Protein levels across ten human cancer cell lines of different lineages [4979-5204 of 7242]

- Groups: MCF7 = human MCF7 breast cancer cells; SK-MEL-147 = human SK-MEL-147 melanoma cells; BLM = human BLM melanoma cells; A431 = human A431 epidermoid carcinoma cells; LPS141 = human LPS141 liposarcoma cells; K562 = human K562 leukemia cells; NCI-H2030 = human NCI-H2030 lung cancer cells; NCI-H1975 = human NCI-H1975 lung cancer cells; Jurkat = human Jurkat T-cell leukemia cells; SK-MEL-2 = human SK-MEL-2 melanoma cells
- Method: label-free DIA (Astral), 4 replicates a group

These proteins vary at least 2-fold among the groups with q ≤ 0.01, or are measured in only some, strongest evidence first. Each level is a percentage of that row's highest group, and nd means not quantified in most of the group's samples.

gene	accession	description	MCF7	SK-MEL-147	BLM	A431	LPS141	K562	NCI-H2030	NCI-H1975	Jurkat	SK-MEL-2
KYAT1	Q16773	Kynurenine--oxoglutarate transaminase 1	21	13	nd	100	20	37	18	23	19	19
RXRB	P28702	Retinoic acid receptor RXR-beta	54	100	57	39	70	44	42	48	50	74
TNFRSF8	P28908	Tumor necrosis factor receptor superfamily member 8	nd	nd	nd	nd	nd	100	nd	nd	23	nd
MED13	Q9UHV7	Mediator of RNA polymerase II transcription subunit 13	100	29	62	61	60	50	43	44	46	46
GNL3	Q9BVP2	Guanine nucleotide-binding protein-like 3	43	87	100	65	70	58	64	48	60	70
B4GAT1	O43505	Beta-1,4-glucuronyltransferase 1	75	55	62	63	77	36	100	49	83	76
CYRIB	Q9NUQ9	CYFIP-related Rac1 interactor B	75	41	28	100	64	67	55	34	74	61
PCMTD2	Q9NV79	Protein-L-isoaspartate O-methyltransferase domain-containing protein 2	100	29	nd	45	nd	17	80	41	nd	79
YJU2	Q9BW85	Splicing factor YJU2	47	74	65	60	85	62	78	100	49	47
RAP1A/RAP1B/RAP1BL	P62834	Ras-related protein Rap-1A	48	48	40	100	63	92	34	48	58	63
TMEM184C	Q9NVA4	Transmembrane protein 184C	93	48	49	65	77	100	16	43	49	75
SPTLC1	O15269	Serine palmitoyltransferase 1	100	80	87	94	71	71	60	92	48	43
CALCOCO1	Q9P1Z2	Calcium-binding and coiled-coil domain-containing protein 1	36	74	75	95	100	95	39	86	64	59
MPI	P34949	Mannose-6-phosphate isomerase	100	71	34	55	70	65	85	83	73	60
TMEM33	P57088	Transmembrane protein 33	40	88	66	62	44	57	49	63	72	100
LRRC57	Q8N9N7	Leucine-rich repeat-containing protein 57	54	65	52	63	100	100	61	42	44	57
MAP3K7	O43318	Mitogen-activated protein kinase kinase kinase 7	67	65	71	87	72	100	49	76	56	96
RPUSD3	Q6P087	Mitochondrial mRNA pseudouridine synthase RPUSD3	64	37	49	44	40	100	44	46	89	94
RWDD1	Q9H446	RWD domain-containing protein 1	71	39	74	69	64	53	81	73	100	76
KGD4	P82909	Alpha-ketoglutarate dehydrogenase component 4	92	47	47	51	41	81	100	57	43	60
MIX23	Q4VC31	Protein MIX23	41	68	58	100	53	72	55	76	60	62
IFIT2	P09913	Interferon-induced protein with tetratricopeptide repeats 2	nd	nd	nd	83	21	nd	nd	100	nd	25
ROGDI	Q9GZN7	Protein rogdi homolog	100	20	23	77	nd	49	79	47	49	38
EMC6	Q9BV81	ER membrane protein complex subunit 6	94	37	53	66	71	74	72	100	55	68
ADAR	P55265	Double-stranded RNA-specific adenosine deaminase	54	51	68	100	50	34	70	78	83	40
PPIE	Q9UNP9	Peptidyl-prolyl cis-trans isomerase E	75	47	57	78	90	100	49	59	75	87
MTIF3	Q9H2K0	Translation initiation factor IF-3, mitochondrial	100	66	61	46	46	79	37	42	58	43
BRD9	Q9H8M2	Bromodomain-containing protein 9	51	84	33	39	66	60	50	43	100	25
ABT1	Q9ULW3	Activator of basal transcription 1	47	100	77	65	76	84	75	75	94	65
PWWP2B	Q6NUJ5	PWWP domain-containing protein 2B	100	55	nd	43	nd	nd	nd	17	31	nd
EIF2S3/EIF2S3B	P41091	Eukaryotic translation initiation factor 2 subunit 3	47	78	45	70	49	62	77	100	58	68
GDE1	Q9NZC3	Glycerophosphodiester phosphodiesterase 1	100	37	22	42	48	38	43	43	58	67
ZNF280C	Q8ND82	Zinc finger protein 280C	68	46	38	58	83	59	76	100	57	48
MTO1	Q9Y2Z2	5-taurinomethyluridine-[tRNA] synthase subunit MTO1, mitochondrial	70	32	68	84	76	100	80	55	62	70
TROAP	Q12815	Tastin	20	20	48	37	27	100	49	35	73	54
COX5A	P20674	Cytochrome c oxidase subunit 5A, mitochondrial	100	61	54	64	67	83	69	62	44	52
GET3	O43681	ATPase GET3	80	61	48	75	60	45	77	100	68	84
HEXIM1	O94992	Protein HEXIM1	53	49	48	61	63	58	100	55	40	61
RIGI	O95786	Antiviral innate immune response receptor RIG-I	48	41	83	95	50	nd	47	100	98	50
HIF1AN	Q9NWT6	Hypoxia-inducible factor 1-alpha inhibitor	96	67	63	96	92	35	74	84	99	100
ODR4	Q5SWX8	Protein odr-4 homolog	81	55	71	100	84	97	77	80	42	98
ADISSP	Q9GZN8	Adipose-secreted signaling protein	79	49	34	54	29	26	25	100	45	32
WDR18	Q9BV38	WD repeat-containing protein 18	74	78	72	72	74	88	70	100	47	81
QARS1	P47897	Glutamine--tRNA ligase	49	77	69	68	100	69	86	85	79	98
MFAP1	P55081	Microfibrillar-associated protein 1	48	74	67	75	100	94	65	57	94	70
SMPD1	P17405	Sphingomyelin phosphodiesterase	32	95	36	nd	26	nd	40	100	nd	93
CDS2	O95674	Phosphatidate cytidylyltransferase 2	73	50	38	49	46	47	40	100	65	86
PDSS1	Q5T2R2	All trans-polyprenyl-diphosphate synthase PDSS1	33	100	90	40	37	57	65	76	62	88
NDUFB8	O95169	NADH dehydrogenase [ubiquinone] 1 beta subcomplex subunit 8, mitochondrial	82	52	63	65	36	100	86	53	31	71
ZKSCAN1	P17029	Zinc finger protein with KRAB and SCAN domains 1	100	43	29	49	29	74	nd	36	71	57
SDHB	P21912	Succinate dehydrogenase [ubiquinone] iron-sulfur subunit, mitochondrial	36	31	49	58	38	100	67	54	54	25
LAMTOR3	Q9UHA4	Ragulator complex protein LAMTOR3	100	64	80	54	58	57	30	49	69	69
CDKN2C	P42773	Cyclin-dependent kinase 4 inhibitor C	nd	78	95	67	56	87	100	78	26	33
HINT1	P49773	Adenosine 5'-monophosphoramidase HINT1	49	59	65	42	72	100	69	86	89	94
CBX2	Q14781	Chromobox protein homolog 2	57	70	42	24	100	64	25	27	63	38
WWP1	Q9H0M0	NEDD4-like E3 ubiquitin-protein ligase WWP1	100	nd	nd	31	36	nd	26	nd	16	19
SLC14A1	Q13336	Urea transporter 1	39	100	33	nd	37	nd	nd	nd	nd	nd
ZHX1	Q9UKY1	Zinc fingers and homeoboxes protein 1	69	46	100	48	78	70	50	66	80	35
RHOD	O00212	Rho-related GTP-binding protein RhoD	100	nd	nd	48	nd	nd	31	nd	nd	nd
GABPA	Q06546	GA-binding protein alpha chain	57	81	52	64	83	78	47	54	100	50
TUT4	Q5TAX3	Terminal uridylyltransferase 4	nd	62	66	71	94	100	66	57	66	35
ZDHHC7	Q9NXF8	Palmitoyltransferase ZDHHC7	100	75	93	nd	51	22	42	46	31	61
SIK3	Q9Y2K2	Serine/threonine-protein kinase SIK3	30	39	100	42	60	30	41	78	41	58
ZNF770	Q6IQ21	Zinc finger protein 770	56	61	48	19	100	79	nd	21	48	38
CMTR1	Q8N1G2	Cap-specific mRNA (nucleoside-2'-O-)-methyltransferase 1	80	62	57	48	84	81	93	73	43	100
STX5	Q13190	Syntaxin-5	73	61	76	82	81	86	42	100	49	40
LYRM2	Q9NU23	LYR motif-containing protein 2	68	65	100	46	64	93	18	64	57	46
GEMIN6	Q8WXD5	Gem-associated protein 6	41	64	47	52	37	41	100	49	55	46
CCDC59	Q9P031	Thyroid transcription factor 1-associated protein 26	66	59	64	64	48	70	61	35	100	44
MYH11	P35749	Myosin-11	nd	45	nd	12	100	nd	nd	29	28	nd
ROMO1	P60602	Reactive oxygen species modulator 1	54	56	67	60	45	44	100	74	38	85
WHR1	P49842	Winged helix repair factor 1	96	65	46	35	64	64	63	49	100	45
CNTNAP1	P78357	Contactin-associated protein 1	nd	53	49	100	85	nd	32	38	nd	nd
MRPL47	Q9HD33	Large ribosomal subunit protein uL29m	83	81	100	73	37	80	67	83	51	72
NELFCD	Q8IXH7	Negative elongation factor C/D	100	61	54	41	47	67	58	61	65	62
WDR75	Q8IWA0	WD repeat-containing protein 75	49	77	100	64	67	73	75	59	84	74
LIMCH1	Q9UPQ0	LIM and calponin homology domains-containing protein 1	nd	53	100	nd	40	nd	nd	31	nd	38
SFT2D3	Q587I9	Vesicle transport protein SFT2C	100	81	89	30	49	51	30	43	62	64
MAPKBP1	O60336	Mitogen-activated protein kinase-binding protein 1	nd	29	31	54	100	30	51	27	61	67
OXA1L	Q15070	Mitochondrial inner membrane protein OXA1L	68	49	37	40	42	62	86	100	33	36
PFDN4	Q9NQP4	Prefoldin subunit 4	80	70	97	36	61	73	100	67	58	50
MBNL3	Q9NUK0	Muscleblind-like protein 3	100	nd	nd	20	nd	nd	nd	nd	51	33
KIF7	Q2M1P5	Kinesin-like protein KIF7	nd	36	nd	44	100	nd	nd	nd	26	nd
R3HCC1	Q9Y3T6	R3H and coiled-coil domain-containing protein 1	35	82	45	49	90	77	72	37	100	93
PANX1	Q96RD7	Pannexin-1	nd	19	60	45	51	29	39	100	44	57
C2orf76	Q3KRA6	UPF0538 protein C2orf76	100	46	45	37	36	28	83	45	67	35
POC5	Q8NA72	Centrosomal protein POC5	40	61	47	64	48	39	63	53	100	49
WDHD1	O75717	WD repeat and HMG-box DNA-binding protein 1	48	43	59	41	42	47	100	44	66	40
CCDC102A	Q96A19	Coiled-coil domain-containing protein 102A	33	nd	29	38	28	nd	100	42	26	23
TBC1D25	Q3MII6	TBC1 domain family member 25	49	54	39	46	28	56	25	100	71	59
RNF123	Q5XPI4	E3 ubiquitin-protein ligase RNF123	45	62	55	37	53	100	52	67	73	91
MOSPD2	Q8NHP6	Motile sperm domain-containing protein 2	62	50	38	80	59	40	34	76	34	100
CCNB2	O95067	G2/mitotic-specific cyclin-B2	55	48	85	95	86	100	86	80	84	65
EMC8	O43402	ER membrane protein complex subunit 8	100	46	68	63	64	64	62	61	44	62
LOXL3	P58215	Lysyl oxidase homolog 3	nd	100	nd	nd	nd	nd	nd	nd	nd	15
GNPTG	Q9UJJ9	N-acetylglucosamine-1-phosphotransferase subunit gamma	59	30	33	60	41	27	56	32	39	100
CACUL1	Q86Y37	CDK2-associated and cullin domain-containing protein 1	75	49	48	100	49	31	29	69	52	57
ANKRD17	O75179	Ankyrin repeat domain-containing protein 17	47	62	100	61	62	51	48	53	57	52
CNDP2	Q96KP4	Cytosolic non-specific dipeptidase	56	61	49	52	26	40	55	49	70	100
NDUFB4	O95168	NADH dehydrogenase [ubiquinone] 1 beta subcomplex subunit 4	76	55	75	75	35	100	90	69	45	94
OXSM	Q9NWU1	3-oxoacyl-[acyl-carrier-protein] synthase, mitochondrial	70	50	63	33	33	100	37	58	58	88
MTA3	Q9BTC8	Metastasis-associated protein MTA3	76	51	69	81	71	65	100	40	82	65
RBM45	Q8IUH3	RNA-binding protein 45	70	82	71	53	58	64	100	38	nd	79
CMC2	Q9NRP2	COX assembly mitochondrial protein 2 homolog	100	35	49	33	43	73	67	48	61	50
TNS1	Q9HBL0	Tensin-1	nd	nd	19	nd	52	nd	nd	100	nd	36
RGPD5	Q99666	RANBP2-like and GRIP domain-containing protein 5/6	15	36	100	39	59	nd	55	45	nd	28
GPATCH1	Q9BRR8	G patch domain-containing protein 1	54	93	100	44	86	53	66	47	88	54
HSF1	Q00613	Heat shock factor protein 1	100	64	59	65	83	50	79	48	68	56
GLDC	P23378	Glycine dehydrogenase (decarboxylating), mitochondrial	28	nd	nd	100	nd	nd	46	nd	26	nd
TFAP4	Q01664	Transcription factor AP-4	43	91	58	92	80	49	44	49	100	62
MED20	Q9H944	Mediator of RNA polymerase II transcription subunit 20	66	80	52	96	78	81	62	45	100	48
DHX34	Q14147	Probable ATP-dependent RNA helicase DHX34	44	89	100	64	75	73	78	78	96	64
RNF31	Q96EP0	E3 ubiquitin-protein ligase RNF31	58	81	36	50	54	50	64	58	64	100
KIF20B	Q96Q89	Kinesin-like protein KIF20B	46	82	86	100	67	47	65	82	49	58
RTN4	Q9NQC3	Reticulon-4	nd	25	38	nd	20	50	nd	45	100	55
TNFRSF10D	Q9UBN6	Tumor necrosis factor receptor superfamily member 10D	nd	nd	nd	25	100	nd	20	10	nd	nd
PLEKHM2	Q8IWE5	Pleckstrin homology domain-containing family M member 2	69	67	65	100	88	45	62	38	71	91
TTI2	Q6NXR4	TELO2-interacting protein 2	46	91	63	60	61	88	77	49	83	100
TMEM126B	Q8IUX1	Complex I assembly factor TMEM126B, mitochondrial	61	58	52	55	36	82	32	100	95	25
UTP23	Q9BRU9	rRNA-processing protein UTP23 homolog	100	96	81	67	78	53	48	28	98	75
SYTL1	Q8IYJ3	Synaptotagmin-like protein 1	100	nd	nd	48	nd	21	nd	nd	48	nd
POLE	Q07864	DNA polymerase epsilon catalytic subunit A	68	54	86	77	48	89	68	54	62	100
GET1	O00258	Guided entry of tail-anchored proteins factor 1	100	39	62	33	68	54	59	54	74	74
SCFD2	Q8WU76	Sec1 family domain-containing protein 2	48	58	56	59	70	98	61	64	100	70
NAT14	Q8WUY8	Probable N-acetyltransferase 14	46	100	54	nd	23	55	58	31	41	54
MCUR1	Q96AQ8	Mitochondrial calcium uniporter regulator 1	64	59	64	33	61	93	91	92	100	69
ELOVL5	Q9NYP7	Very long chain fatty acid elongase 5	15	54	73	84	39	19	71	88	100	74
PEX3	P56589	Peroxisomal biogenesis factor 3	46	44	67	95	49	46	100	99	86	75
ZNF131	P52739	Zinc finger protein 131	55	77	46	52	59	100	53	66	91	29
RBM5	P52756	RNA-binding protein 5	61	83	89	38	100	66	77	86	64	59
DLC1	Q96QB1	Rho GTPase-activating protein 7	29	93	91	nd	100	nd	53	34	nd	47
SRPK1	Q96SB4	SRSF protein kinase 1	38	58	68	51	41	67	88	73	100	43
PEBP1	P30086	Phosphatidylethanolamine-binding protein 1	100	63	82	70	48	69	nd	86	78	49
LIMK2	P53671	LIM domain kinase 2	54	34	25	48	61	49	27	48	100	43
RBPJ	Q06330	Recombining binding protein suppressor of hairless	44	100	87	53	82	45	56	97	72	79
B3GLCT	Q6Y288	Beta-1,3-glucosyltransferase	63	100	78	58	99	23	65	70	62	57
IDH3B	O43837	Isocitrate dehydrogenase [NAD] subunit beta, mitochondrial	60	49	43	85	70	82	53	46	100	76
UBXN7	O94888	UBX domain-containing protein 7	54	56	57	100	52	90	37	64	58	52
DTWD2	Q8NBA8	tRNA-uridine aminocarboxypropyltransferase 2	100	42	48	56	43	48	55	47	90	85
ARID4B	Q4LE39	AT-rich interactive domain-containing protein 4B	67	69	47	71	72	63	33	69	100	47
FAM234B	A2RU67	Protein FAM234B	100	46	44	26	63	nd	44	44	75	33
EIF3M	Q7L2H7	Eukaryotic translation initiation factor 3 subunit M	39	94	100	77	67	42	59	94	72	72
RPP40	O75818	Ribonuclease P protein subunit p40	78	72	76	48	41	44	74	100	66	58
COL4A1	P02462	Collagen alpha-1(IV) chain	nd	18	nd	17	100	nd	nd	nd	nd	nd
C6orf132	Q5T0Z8	Uncharacterized protein C6orf132	44	nd	nd	100	nd	nd	nd	16	nd	nd
H2AC21	Q8IUE6	Histone H2A type 2-B	90	81	39	51	40	39	45	46	100	44
RFLNB	Q8N5W9	Refilin-B	nd	57	60	65	65	34	100	48	65	20
RAB3GAP1	Q15042	Rab3 GTPase-activating protein catalytic subunit	65	64	75	80	68	100	65	74	49	48
FKBPL	Q9UIM3	FK506-binding protein-like	40	36	40	29	30	100	53	45	59	30
E2F4	Q16254	Transcription factor E2F4	35	100	26	64	40	44	81	57	74	32
RTN3	O95197	Reticulon-3	63	65	80	54	92	100	63	96	40	43
WDR83	Q9BRX9	WD repeat domain-containing protein 83	61	81	85	41	70	41	57	54	100	58
RPL26L1	Q9UNX3	Ribosomal protein uL24-like	91	68	48	65	91	69	60	15	59	100
PEDS1	A5PLL7	Plasmanylethanolamine desaturase 1	100	49	46	63	59	26	52	42	28	49
NFIA	Q12857	Nuclear factor 1 A-type	nd	nd	21	70	39	64	100	35	nd	12
AURKB	Q96GD4	Aurora kinase B	26	52	100	41	64	67	73	66	61	56
KHSRP	Q92945	Far upstream element-binding protein 2	52	78	55	73	87	100	75	97	49	85
DNAJA1	P31689	DnaJ homolog subfamily A member 1	59	68	100	67	79	44	53	67	97	90
AK6	Q9Y3D8	Adenylate kinase isoenzyme 6	47	58	78	62	74	75	87	54	100	100
MEF2A	Q02078	Myocyte-specific enhancer factor 2A	33	43	29	39	100	25	25	15	72	71
ECD	O95905	Protein ecdysoneless homolog	36	42	70	53	54	34	73	100	34	43
RAVER2	Q9HCJ3	Ribonucleoprotein PTB-binding 2	35	88	64	100	62	nd	89	31	65	68
DDX19A/DDX19B	Q9NUU7	ATP-dependent RNA helicase DDX19A	47	100	61	65	47	67	88	80	74	92
MSANTD3	Q96H12	Myb/SANT-like DNA-binding domain-containing protein 3	nd	100	92	nd	nd	nd	36	14	nd	27
SCAMP4	Q969E2	Secretory carrier-associated membrane protein 4	58	41	42	48	44	35	55	100	17	56
CT45A8/CT45A9/CT45A2	P0DMV1	Cancer/testis antigen family 45 member A8	nd	nd	nd	nd	nd	22	nd	100	nd	20
FARS2	O95363	Phenylalanine--tRNA ligase, mitochondrial	56	40	42	52	37	60	45	100	90	43
VSIR	Q9H7M9	V-type immunoglobulin domain-containing suppressor of T-cell activation	nd	nd	nd	69	nd	100	nd	63	nd	17
STT3B	Q8TCJ2	Dolichyl-diphosphooligosaccharide--protein glycosyltransferase subunit STT3B	69	65	69	47	89	40	35	71	100	89
PGAM1	P18669	Phosphoglycerate mutase 1	55	60	73	72	46	34	100	84	60	66
MYG1	Q9HB07	MYG1 exonuclease	77	98	45	62	73	nd	79	45	83	100
PTDSS2	Q9BVG9	Phosphatidylserine synthase 2	29	48	100	37	32	66	31	37	36	74
MAIP1	Q8WWC4	m-AAA protease-interacting protein 1, mitochondrial	100	61	67	54	48	47	54	63	63	88
SUMO2	P61956	Small ubiquitin-related modifier 2	59	60	74	72	100	67	38	40	73	44
GGA3	Q9NZ52	ADP-ribosylation factor-binding protein GGA3	89	55	67	80	79	76	41	48	100	98
MAZ	P56270	Myc-associated zinc finger protein	89	51	66	55	79	100	48	63	92	52
KDM4A	O75164	Lysine-specific demethylase 4A	62	100	71	53	77	46	40	54	76	36
CCDC77	Q9BR77	Coiled-coil domain-containing protein 77	nd	50	40	nd	100	58	21	25	70	44
COBLL1	Q53SF7	Cordon-bleu protein-like 1	98	90	nd	100	59	nd	73	39	nd	58
SLC25A14	O95258	Brain mitochondrial carrier protein 1	33	nd	18	nd	45	44	22	78	27	100
ACOT8	O14734	Acyl-coenzyme A thioesterase 8	100	35	62	40	46	63	65	81	69	76
AMIGO2	Q86SJ2	Amphoterin-induced protein 2	nd	100	nd	nd	24	nd	28	nd	nd	nd
CSNK2A3/CSNK2A1	Q8NEV1	Casein kinase II subunit alpha 3	67	100	61	74	69	50	48	89	88	78
CRPPA	A4D126	D-ribitol-5-phosphate cytidylyltransferase	nd	nd	nd	nd	24	100	nd	nd	nd	23
IGFBP4	P22692	Insulin-like growth factor-binding protein 4	100	nd	nd	nd	16	20	24	nd	nd	nd
FABP7	O15540	Fatty acid-binding protein, brain	nd	21	nd	nd	nd	nd	nd	nd	nd	100
DNAJC12	Q9UKB3	DnaJ homolog subfamily C member 12	15	10	nd	nd	nd	100	33	nd	nd	nd
IFT74	Q96LB3	Intraflagellar transport protein 74 homolog	36	39	43	100	21	56	58	36	nd	35
PHF1	O43189	PHD finger protein 1	72	49	37	35	42	100	70	54	29	40
SLC2A10	O95528	Solute carrier family 2, facilitated glucose transporter member 10	100	nd	nd	nd	15	nd	nd	nd	nd	nd
RAP1GAP	P47736	Rap1 GTPase-activating protein 1	46	nd	nd	25	44	65	nd	33	100	nd
MIOS	Q9NXC5	GATOR2 complex protein MIOS	69	57	73	83	50	100	52	74	64	91
PPM1D	O15297	Protein phosphatase 1D	100	nd	14	nd	nd	32	nd	nd	29	nd
QRSL1	Q9H0R6	Glutamyl-tRNA(Gln) amidotransferase subunit A, mitochondrial	62	33	62	71	58	84	65	61	100	92
PLXND1	Q9Y4D7	Plexin-D1	51	nd	nd	nd	26	nd	nd	nd	nd	100
UCKL1	Q9NWZ5	Uridine-cytidine kinase-like 1	70	62	86	38	59	45	100	64	81	74
CLN6	Q9NWW5	Ceroid-lipofuscinosis neuronal protein 6	46	29	10	17	52	31	28	14	100	23
WDR48	Q8TAF3	WD repeat-containing protein 48	28	93	16	37	60	61	47	66	66	100
RNF20	Q5VTR2	E3 ubiquitin-protein ligase BRE1A	74	95	100	47	84	54	95	72	77	93
LZTR1	Q8N653	Leucine-zipper-like transcriptional regulator 1	33	99	91	88	72	100	61	88	nd	57
USP24	Q9UPU5	Ubiquitin carboxyl-terminal hydrolase 24	50	93	99	71	66	77	56	92	100	78
TMCO6	Q96DC7	Transmembrane and coiled-coil domain-containing protein 6	83	88	33	56	50	65	98	54	100	83
PDZD11	Q5EBL8	PDZ domain-containing protein 11	95	29	57	97	100	63	57	80	46	34
SLC25A25	Q6KCM7	Mitochondrial adenyl nucleotide antiporter SLC25A25	88	35	56	nd	43	100	32	32	79	41
SPG7	Q9UQ90	Mitochondrial inner membrane m-AAA protease component paraplegin	84	26	51	29	44	50	100	85	49	43
ZNF407	Q9C0G0	Zinc finger protein 407	56	78	58	35	54	24	nd	61	100	42
BRWD1	Q9NSI6	Bromodomain and WD repeat-containing protein 1	100	49	22	64	49	51	29	33	46	nd
DENND3	A2RUS2	DENN domain-containing protein 3	36	33	nd	25	100	nd	21	nd	96	nd
CTCF	P49711	Transcriptional repressor CTCF	67	64	53	48	54	60	54	49	100	45
EIF2B5	Q13144	Translation initiation factor eIF2B subunit epsilon	67	83	74	74	78	100	47	84	86	77
PPM1B	O75688	Protein phosphatase 1B	86	57	74	63	97	100	83	50	43	56
PRAG1	Q86YV5	Inactive tyrosine-protein kinase PRAG1	34	32	39	34	33	nd	nd	100	27	63
CENPQ	Q7L2Z9	Centromere protein Q	36	67	59	53	88	100	51	34	96	46
CRYZL1	O95825	Quinone oxidoreductase-like protein 1	48	75	69	88	86	94	100	56	79	44
ASB15	Q8WXK1	Ankyrin repeat and SOCS box protein 15	100	nd	nd	nd	nd	nd	nd	13	nd	42
MGA	Q8IWI9	MAX gene-associated protein	51	46	47	66	53	56	54	100	62	53
COMMD6	Q7Z4G1	COMM domain-containing protein 6	49	61	55	53	66	25	100	46	33	28
MBOAT2	Q6ZWT7	Membrane-bound glycerophospholipid O-acyltransferase 2	100	39	43	63	92	72	42	96	38	47
CCDC174	Q6PII3	Coiled-coil domain-containing protein 174	53	61	49	30	78	100	35	41	82	43
HARS1	P12081	Histidine--tRNA ligase, cytoplasmic	48	66	44	34	41	42	57	55	42	100
UBAP2	Q5T6F2	Ubiquitin-associated protein 2	63	52	61	61	65	79	42	60	89	100
TARBP2	Q15633	RISC-loading complex subunit TARBP2	98	58	46	60	52	64	78	50	73	100
WDR41	Q9HAD4	WD repeat-containing protein 41	60	61	62	57	100	44	51	59	89	42
RSL24D1	Q9UHA3	Probable ribosome biogenesis protein RLP24	41	100	88	57	66	66	73	47	62	74
SUPT6H	Q7KZ85	Transcription elongation factor SPT6	81	74	76	55	77	46	67	85	100	44
PIGW	Q7Z7B1	Glucosaminyl-phosphatidylinositol-acyltransferase PIGW	25	nd	35	25	nd	30	100	43	nd	44